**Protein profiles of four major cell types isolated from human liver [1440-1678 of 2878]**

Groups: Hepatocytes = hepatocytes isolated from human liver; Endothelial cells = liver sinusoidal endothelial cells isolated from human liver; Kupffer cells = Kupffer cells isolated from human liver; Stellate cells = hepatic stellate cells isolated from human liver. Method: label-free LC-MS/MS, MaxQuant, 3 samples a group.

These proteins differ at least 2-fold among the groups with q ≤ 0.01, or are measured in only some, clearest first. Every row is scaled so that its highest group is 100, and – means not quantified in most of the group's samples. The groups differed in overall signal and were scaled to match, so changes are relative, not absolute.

| Symbol | Protein name | Hepatocytes | Endothelial cells | Kupffer cells | Stellate cells |
| --- | --- | --- | --- | --- | --- |
| BNIP3 | BCL2/adenovirus E1B 19 kDa protein-interacting protein 3 | 71 | 5 | 30 | 100 |
| ANXA11 | Annexin A11 | 18 | 27 | 100 | 65 |
| MYO6 | Unconventional myosin-VI | 100 | 97 | 10 | 81 |
| ATL1 | Atlastin-1 | 37 | 6 | – | 100 |
| NAP1L4 | Nucleosome assembly protein 1-like 4 | 12 | 100 | 46 | 24 |
| HSPE1 | 10 kDa heat shock protein, mitochondrial | 100 | 15 | 34 | 19 |
| TMPO | Lamina-associated polypeptide 2, isoforms beta/gamma | 26 | 27 | 100 | 12 |
| TGFBI | Transforming growth factor-beta-induced protein ig-h3 | – | 6 | 80 | 100 |
| ARPC5 | Actin-related protein 2/3 complex subunit 5 | 17 | 28 | 100 | 59 |
| LARP1B | La-related protein 1B | 100 | 8 | – | – |
| IRAK1 | Interleukin-1 receptor-associated kinase 1 | 11 | 51 | 12 | 100 |
| DDX50 | ATP-dependent RNA helicase DDX50 | 9 | 100 | 56 | 64 |
| NDUFB4 | NADH dehydrogenase [ubiquinone] 1 beta subcomplex subunit 4 | 100 | 14 | 20 | 17 |
| PON2 |  | 100 | – | – | 6 |
| BCAT1 | Branched-chain-amino-acid aminotransferase, cytosolic | – | 54 | 6 | 100 |
| ATXN10 | Ataxin-10 | 8 | 100 | 36 | 70 |
| STAT5B | Signal transducer and activator of transcription 5B | 20 | 67 | 100 | 7 |
| OS9 | Protein OS-9 | 100 | 11 | 31 | 24 |
| WDFY1 | WD repeat and FYVE domain-containing protein 1 | 12 | 34 | 58 | 100 |
| KRTCAP2 | Dolichyl-diphosphooligosaccharide--protein glycosyltransferase subunit KCP2 | 100 | 17 | 16 | 28 |
| BIRC6 | Dual E2 ubiquitin-conjugating enzyme/E3 ubiquitin-protein ligase BIRC6 | 9 | 100 | 28 | 46 |
| CEP170 | Centrosomal protein of 170 kDa | – | 72 | 12 | 100 |
| WDR44 | WD repeat-containing protein 44 | 11 | 100 | 67 | 62 |
| EFHD1 | EF-hand domain-containing protein D1 | 100 | – | – | 11 |
| MLX | Max-like protein X | 100 | 13 | 9 | 15 |
| RNF167 | E3 ubiquitin-protein ligase RNF167 | – | 9 | 42 | 100 |
| CLCN3 | H(+)/Cl(-) exchange transporter 3 | 6 | 43 | 20 | 100 |
| PAWR | PRKC apoptosis WT1 regulator protein | – | 12 | – | 100 |
| KIF1C | Kinesin-like protein KIF1C | 88 | 70 | 8 | 100 |
| TBCB | Tubulin-folding cofactor B | 5 | 100 | 52 | 77 |
| SNX6 | Sorting nexin-6 | 11 | 70 | 100 | 68 |
| ARHGAP31 | Rho GTPase-activating protein 31 | – | 100 | 15 | 6 |
| PPP6R2 | Serine/threonine-protein phosphatase 6 regulatory subunit 2 | 100 | 12 | 11 | 18 |
| THOC2 | THO complex subunit 2 | 11 | 72 | 100 | 31 |
| NDUFS3 | NADH dehydrogenase [ubiquinone] iron-sulfur protein 3, mitochondrial | 100 | 19 | 32 | 15 |
| ZDHHC6 | Palmitoyltransferase ZDHHC6 | – | 7 | 100 | – |
| SLC25A40 | Mitochondrial glutathione transporter SLC25A40 | 21 | 8 | 100 | 5 |
| ATP5ME | ATP synthase F(0) complex subunit e, mitochondrial | 100 | 16 | 35 | 13 |
| BRAF | Serine/threonine-protein kinase B-raf | 100 | 6 | – | 8 |
| PROS1 | Vitamin K-dependent protein S | 100 | 6 | – | 5 |
| ACO2 | Aconitate hydratase, mitochondrial | 100 | 17 | 77 | 18 |
| RFC4 | Replication factor C subunit 4 | 8 | 100 | 87 | 34 |
| LYPLAL1 | Lysophospholipase-like protein 1 | 100 | 13 | 6 | 8 |
| MFN2 | Mitofusin-2 | 100 | 8 | 28 | 35 |
| UBA2 | SUMO-activating enzyme subunit 2 | 15 | 100 | 97 | 61 |
| COX8A | Cytochrome c oxidase subunit 8A, mitochondrial | 100 | 14 | 27 | 9 |
| SLC13A5 | Na(+)/citrate cotransporter | 100 | – | 8 | – |
| CYP20A1 | Cytochrome P450 20A1 | 100 | 16 | 40 | 19 |
| CILP | Cartilage intermediate layer protein 1 | – | 10 | 100 | – |
| ALG13 | UDP-N-acetylglucosamine transferase subunit ALG13 | 100 | 19 | 33 | 9 |
| PLA2G12B | Group XIIB secretory phospholipase A2-like protein | 100 | – | 9 | – |
| CAV1 | Caveolin-1 | – | 100 | 9 | 80 |
| NR2F2 | COUP transcription factor 2 | 10 | 100 | 5 | 39 |
| F11R | Junctional adhesion molecule A | 100 | 27 | 34 | 7 |
| FKBP15 | FK506-binding protein 15 | 14 | 22 | 100 | 27 |
| NUP210 | Nuclear pore membrane glycoprotein 210 | 19 | – | 100 | – |
| MIA3 | Transport and Golgi organization protein 1 homolog | 100 | 11 | 30 | 32 |
| CROT | Peroxisomal carnitine O-octanoyltransferase | 100 | 7 | 5 | 36 |
| SMAP2 | Stromal membrane-associated protein 2 | – | 8 | 100 | 12 |
| GPX1 | Glutathione peroxidase 1 | 23 | 27 | 100 | 10 |
| DHRS2 | Dehydrogenase/reductase SDR family member 2, mitochondrial | 100 | – | 7 | – |
| TP53BP1 | TP53-binding protein 1 | – | 60 | 20 | 100 |
| PLXNB2 | Plexin-B2 | 27 | 13 | 58 | 100 |
| SH3PXD2B | SH3 and PX domain-containing protein 2B | – | 62 | 7 | 100 |
| PTGR3 | Prostaglandin reductase 3 | 100 | 13 | 46 | 15 |
| PYCR2 | Pyrroline-5-carboxylate reductase 2 | 9 | 69 | 21 | 100 |
| CIAPIN1 | Anamorsin | 6 | 100 | 22 | 35 |
| GLYR1 | Cytokine-like nuclear factor N-PAC | 16 | 20 | 100 | 11 |
| RNF213 | E3 ubiquitin-protein ligase RNF213 | 13 | 65 | 100 | 28 |
| FCSK | L-fucose kinase | 100 | 20 | 11 | 12 |
| C11orf68 | UPF0696 protein C11orf68 | – | 100 | 5 | 79 |
| SCO1 | Protein SCO1 homolog, mitochondrial | 100 | 13 | 15 | 12 |
| OAS3 | 2'-5'-oligoadenylate synthase 3 | 6 | 100 | 48 | 18 |
| STAU2 | Double-stranded RNA-binding protein Staufen homolog 2 | 81 | 73 | 10 | 100 |
| PEX5 | Peroxisomal targeting signal 1 receptor | 100 | 15 | 8 | 37 |
| COLEC10 | Collectin-10 | – | 5 | 12 | 100 |
| VCAM1 | Vascular cell adhesion protein 1 | – | 7 | 100 | 43 |
| PRDX6 | Peroxiredoxin-6 | 100 | 27 | 12 | 27 |
| H2AC18/H2AC20 | Histone H2A type 2-A | 42 | 20 | 100 | 18 |
| WDR5 | WD repeat-containing protein 5 | 10 | 38 | 100 | 23 |
| CNDP2 | Cytosolic non-specific dipeptidase | 100 | 23 | 63 | 16 |
| TXNDC11 | Thioredoxin domain-containing protein 11 | 100 | 11 | 13 | 7 |
| WDFY2 | WD repeat and FYVE domain-containing protein 2 | – | 11 | 100 | – |
| TRAPPC6B | Trafficking protein particle complex subunit 6B | 7 | 27 | 100 | 56 |
| TBL2 | Transducin beta-like protein 2 | 100 | 17 | 26 | 69 |
| PSME3 | Proteasome activator complex subunit 3 | 12 | 100 | 53 | 66 |
| PLXDC2 | Plexin domain-containing protein 2 | – | 10 | 21 | 100 |
| TAF5 | Transcription initiation factor TFIID subunit 5 | 32 | 17 | 100 | 6 |
| VASN | Vasorin | – | 8 | – | 100 |
| VAPB | Vesicle-associated membrane protein-associated protein B/C | 100 | 20 | 17 | 34 |
| RIPOR1 | Rho family-interacting cell polarization regulator 1 | – | 100 | 11 | 31 |
| P4HB | Protein disulfide-isomerase | 100 | 18 | 37 | 38 |
| FAM234A | Protein FAM234A | 100 | 26 | 10 | 67 |
| MT-ND3 | NADH-ubiquinone oxidoreductase chain 3 | 100 | 9 | 10 | 17 |
| MYOF | Myoferlin | – | 39 | 15 | 100 |
| IARS2 | Isoleucine--tRNA ligase, mitochondrial | 100 | 15 | 38 | 24 |
| TK2 | Thymidine kinase 2, mitochondrial | 100 | 10 | 70 | 32 |
| HINT3 | Adenosine 5'-monophosphoramidase HINT3 | 100 | 9 | 59 | 40 |
| TIPRL | TIP41-like protein | 10 | 100 | 74 | 46 |
| SIDT2 | SID1 transmembrane family member 2 | 41 | 10 | 88 | 100 |
| WDR1 | WD repeat-containing protein 1 | 16 | 73 | 46 | 100 |
| ATP6V0A1 | V-type proton ATPase 116 kDa subunit a 1 | 24 | 15 | 74 | 100 |
| HBB | Hemoglobin subunit beta | 14 | – | 100 | – |
| UTP18 | U3 small nucleolar RNA-associated protein 18 homolog | 8 | 70 | 98 | 100 |
| ALG2 | Alpha-1,3/1,6-mannosyltransferase ALG2 | 100 | 13 | 22 | 36 |
| BECN1 | Beclin-1 | 7 | 18 | 100 | 11 |
| PLPBP | Pyridoxal phosphate homeostasis protein | 100 | 24 | 10 | 10 |
| LTC4S | Leukotriene C4 synthase | – | – | 100 | 10 |
| ASGR1 | Asialoglycoprotein receptor 1 | 100 | – | 9 | – |
| PPM1G | Protein phosphatase 1G | 12 | 100 | 98 | 58 |
| NCKIPSD | NCK-interacting protein with SH3 domain | – | 100 | 7 | 27 |
| TMEM177 | Transmembrane protein 177 | 100 | – | 30 | 8 |
| SYNJ2BP | Synaptojanin-2-binding protein | 100 | 15 | 11 | 22 |
| MCU | Calcium uniporter protein, mitochondrial | 15 | 18 | 100 | 78 |
| ARMC9 | LisH domain-containing protein ARMC9 | – | 7 | – | 100 |
| YIF1B | Protein YIF1B | 12 | 36 | 40 | 100 |
| RABAC1 | Prenylated Rab acceptor protein 1 | 65 | 58 | 10 | 100 |
| ARL1 | ADP-ribosylation factor-like protein 1 | 100 | 43 | 15 | 67 |
| ERP44 | Endoplasmic reticulum resident protein 44 | 100 | 18 | 44 | 32 |
| TNS2 | Tensin-2 | 100 | 53 | 9 | 8 |
| PDPR | Pyruvate dehydrogenase phosphatase regulatory subunit, mitochondrial | 9 | 22 | 100 | 35 |
| ALDH1L2 | Mitochondrial 10-formyltetrahydrofolate dehydrogenase | – | 15 | – | 100 |
| TMEM186 | Transmembrane protein 186 | 100 | 7 | – | – |
| ACTA2 | Actin, aortic smooth muscle | 27 | 16 | 40 | 100 |
| UQCRB | Cytochrome b-c1 complex subunit 7 | 100 | 18 | 62 | 10 |
| LUC7L | Putative RNA-binding protein Luc7-like 1 | 7 | 100 | 22 | 21 |
| PLD3 | 5'-3' exonuclease PLD3 | 7 | 17 | 100 | 72 |
| COX5B | Cytochrome c oxidase subunit 5B, mitochondrial | 53 | 14 | 100 | 16 |
| ECM1 | Extracellular matrix protein 1 | – | 5 | 100 | 17 |
| ANP32B | Acidic leucine-rich nuclear phosphoprotein 32 family member B | 12 | 100 | 23 | 6 |
| IKBKB | Inhibitor of nuclear factor kappa-B kinase subunit beta | 9 | 86 | 100 | 91 |
| ANKRD28 | Serine/threonine-protein phosphatase 6 regulatory ankyrin repeat subunit A | 100 | 68 | 11 | 9 |
| CYP51A1 | Lanosterol 14-alpha demethylase | 100 | 20 | 9 | 25 |
| SNAP23 | Synaptosomal-associated protein 23 | 13 | 57 | 100 | 50 |
| FGL1 | Fibrinogen-like protein 1 | 100 | – | 12 | – |
| SLCO2B1 | Solute carrier organic anion transporter family member 2B1 | 100 | – | 18 | – |
| SIPA1 | Signal-induced proliferation-associated protein 1 | – | 83 | 100 | 8 |
| UBE2I | SUMO-conjugating enzyme UBC9 | 15 | 100 | 60 | 30 |
| DDX39A | ATP-dependent RNA helicase DDX39A | – | 100 | 82 | 13 |
| PMVK | Phosphomevalonate kinase | 100 | 15 | 29 | 13 |
| TUBA4A | Tubulin alpha-4A chain | 100 | 13 | 85 | 28 |
| ERLIN2 | Erlin-2 | 100 | 14 | 37 | 25 |
| MOB3A | MOB kinase activator 3A | – | 19 | 100 | 9 |
| ANK2 | Ankyrin-2 | – | 7 | – | 100 |
| EXOC8 | Exocyst complex component 8 | 10 | 67 | 23 | 100 |
| HTATIP2 | Protein HTATIP2 | 100 | 18 | 21 | 12 |
| MCRIP2 | MAPK regulated corepressor interacting protein 2 | 100 | – | – | 7 |
| SUPT16H | FACT complex subunit SPT16 | 11 | 100 | 82 | 28 |
| MYO1D | Unconventional myosin-Id | 51 | 25 | 10 | 100 |
| HEATR1 | HEAT repeat-containing protein 1 | 8 | 100 | 45 | 72 |
| HOOK3 | Protein Hook homolog 3 | 15 | 98 | 59 | 100 |
| OPA3 | Optic atrophy 3 protein | 100 | 9 | 46 | 27 |
| STMN1 | Stathmin | – | 60 | 100 | 12 |
| CRIP1 | Cysteine-rich protein 1 | – | 7 | 100 | – |
| LNPK | Endoplasmic reticulum junction formation protein lunapark | 100 | 15 | 43 | 62 |
| JUP | Junction plakoglobin | 100 | 34 | 13 | 34 |
| SERINC1 | Serine incorporator 1 | 22 | 23 | 14 | 100 |
| ODR4 | Protein odr-4 homolog | 100 | 18 | 13 | 38 |
| PALD1 | Paladin | – | 100 | 7 | – |
| NIPSNAP3A | Protein NipSnap homolog 3A | 100 | 13 | 42 | 36 |
| SARS2 | Serine--tRNA ligase, mitochondrial | 100 | 12 | 37 | 12 |
| POFUT1 | GDP-fucose protein O-fucosyltransferase 1 | 100 | 17 | 14 | 19 |
| CCDC6 | Coiled-coil domain-containing protein 6 | 13 | 69 | 43 | 100 |
| SARAF | Store-operated calcium entry-associated regulatory factor | 100 | – | 7 | 21 |
| SGTA | Small glutamine-rich tetratricopeptide repeat-containing protein alpha | 8 | 100 | 10 | 41 |
| NIBAN1 | Protein Niban 1 | – | 8 | 61 | 100 |
| NENF | Neudesin | 97 | 8 | 100 | 100 |
| EPB41L5 | Band 4.1-like protein 5 | 100 | – | 8 | 7 |
| UTP15 | U3 small nucleolar RNA-associated protein 15 homolog | 7 | 52 | 27 | 100 |
| MOV10 | Helicase MOV-10 | 100 | 46 | 11 | 57 |
| PTPN23 | Tyrosine-protein phosphatase non-receptor type 23 | 13 | 100 | 51 | 73 |
| GLA | Alpha-galactosidase A | – | 8 | 100 | 37 |
| GPS1 | COP9 signalosome complex subunit 1 | 24 | 100 | 14 | 53 |
| PITPNM1 | Membrane-associated phosphatidylinositol transfer protein 1 | 11 | 34 | 100 | 9 |
| COLGALT1 | Procollagen galactosyltransferase 1 | 18 | 76 | 100 | 83 |
| TMEM104 | Transmembrane protein 104 | – | 13 | 12 | 100 |
| MTCH1 | Mitochondrial carrier homolog 1 | 100 | 17 | 22 | 28 |
| APOL2 | Apolipoprotein L2 | 85 | 31 | 19 | 100 |
| RALGAPA2 | Ral GTPase-activating protein subunit alpha-2 | 79 | 100 | 94 | 8 |
| NARS2 | Asparaginyl-tRNA synthetase | 100 | 14 | 18 | 10 |
| ROCK2 | Rho-associated protein kinase 2 | 12 | 73 | 42 | 100 |
| H4C1 | Histone H4 | 42 | 29 | 100 | 19 |
| SEC61B | Protein transport protein Sec61 subunit beta | 100 | 34 | 20 | 46 |
| SRPK1 | SRSF protein kinase 1 | 8 | 100 | 55 | 43 |
| EP400 | E1A-binding protein p400 | – | 43 | 100 | 8 |
| ABCB10 | ATP-binding cassette sub-family B member 10, mitochondrial | 100 | 29 | 20 | 14 |
| NMNAT1 | Nicotinamide/nicotinic acid mononucleotide adenylyltransferase 1 | 68 | 13 | 100 | 9 |
| FAM20C | Extracellular serine/threonine protein kinase FAM20C | 100 | – | 9 | – |
| IDI1 | Isopentenyl-diphosphate Delta-isomerase 1 | 100 | 50 | 15 | 28 |
| BLOC1S2 | Biogenesis of lysosome-related organelles complex 1 subunit 2 | 8 | 52 | 100 | 56 |
| VTI1B | Vesicle transport through interaction with t-SNAREs homolog 1B | 31 | 10 | 100 | 52 |
| RAB33B | Ras-related protein Rab-33B | 100 | 11 | 57 | 16 |
| SERPINA9 | Serpin A9 | 10 | – | 100 | – |
| SPTLC1 | Serine palmitoyltransferase 1 | 13 | 66 | 100 | 83 |
| NR2C2 | Nuclear receptor subfamily 2 group C member 2 | – | 7 | 100 | – |
| NDUFA9 | NADH dehydrogenase [ubiquinone] 1 alpha subcomplex subunit 9, mitochondrial | 100 | 18 | 38 | 21 |
| VCL | Vinculin | 17 | 56 | 43 | 100 |
| MTDH | Protein LYRIC | 100 | 16 | 30 | 27 |
| TAOK3 | Serine/threonine-protein kinase TAO3 | 12 | 43 | 100 | 25 |
| CXADR | Coxsackievirus and adenovirus receptor | 100 | – | 12 | 7 |
| SSR4 | Translocon-associated protein subunit delta | 100 | 27 | 9 | 44 |
| PDZD11 | PDZ domain-containing protein 11 | 100 | 9 | – | – |
| ENOSF1 | Mitochondrial enolase superfamily member 1 | 100 | 7 | – | – |
| SBDS | Ribosome maturation protein SBDS | 20 | 91 | 16 | 100 |
| PTX3 | Pentraxin-related protein PTX3 | – | 91 | 13 | 100 |
| HDHD5 | Haloacid dehalogenase-like hydrolase domain-containing 5 | 100 | 14 | 52 | 13 |
| RPL31 | Large ribosomal subunit protein eL31 | 100 | 78 | 20 | 71 |
| NCOA2 | Nuclear receptor coactivator 2 | 71 | 18 | 100 | 7 |
| FPGS | Folylpolyglutamate synthase, mitochondrial | 100 | – | 10 | 11 |
| FRG1 | Protein FRG1 | 20 | 21 | 100 | 9 |
| HSP90B1 | Endoplasmin | 100 | 21 | 42 | 33 |
| NCEH1 | Neutral cholesterol ester hydrolase 1 | – | 16 | 100 | 71 |
| CERCAM | Inactive glycosyltransferase 25 family member 3 | – | 8 | – | 100 |
| NF2 | Merlin | 11 | 37 | 16 | 100 |
| SLCO1B3 | Solute carrier organic anion transporter family member 1B3 | 100 | – | 12 | – |
| CHPT1 | Cholinephosphotransferase 1 | 100 | 10 | 30 | 23 |
| GLTP | Glycolipid transfer protein | 10 | 100 | 88 | 34 |
| MICALL1 | MICAL-like protein 1 | – | 66 | 11 | 100 |
| CYP4F2 | Cytochrome P450 4F2 | 100 | – | 12 | – |
| DBI | Acyl-CoA-binding protein | 100 | 12 | 48 | 7 |
| CMPK1 | UMP-CMP kinase | 100 | 20 | 10 | 17 |
| RER1 | Protein RER1 | 100 | 32 | 15 | 46 |
| PDLIM2 | PDZ and LIM domain protein 2 | 100 | 7 | 49 | 63 |
| SEC14L1 | SEC14-like protein 1 | – | 100 | 8 | – |
| GALNT10 | Polypeptide N-acetylgalactosaminyltransferase 10 | – | 8 | 27 | 100 |
| HYOU1 | Hypoxia up-regulated protein 1 | 100 | 14 | 25 | 33 |
| LRP10 | Low-density lipoprotein receptor-related protein 10 | – | 14 | – | 100 |
| PUM3 | Pumilio homolog 3 | 13 | 64 | 12 | 100 |
| COA3 | Cytochrome c oxidase assembly factor 3 homolog, mitochondrial | 100 | 17 | 29 | 17 |
| LRRC8C | Volume-regulated anion channel subunit LRRC8C | – | 100 | 88 | 10 |
| COX6A1 | Cytochrome c oxidase subunit 6A1, mitochondrial | 100 | 14 | 29 | 9 |
| GPHN | Gephyrin | 100 | 18 | 12 | 12 |
| MEAK7 | MTOR-associated protein MEAK7 | – | 70 | 10 | 100 |
| RAB29 | Ras-related protein Rab-7L1 | 100 | 8 | 72 | 49 |
| PSAP | Prosaposin | 42 | 15 | 100 | 44 |
| EOGT | EGF domain-specific O-linked N-acetylglucosamine transferase | 8 | 65 | 34 | 100 |
| UNC45A | Protein unc-45 homolog A | 13 | 100 | 22 | 58 |
| ABCC10 | ATP-binding cassette sub-family C member 10 | 15 | 9 | 19 | 100 |
| TAF4 | Transcription initiation factor TFIID subunit 4 | – | 9 | 100 | – |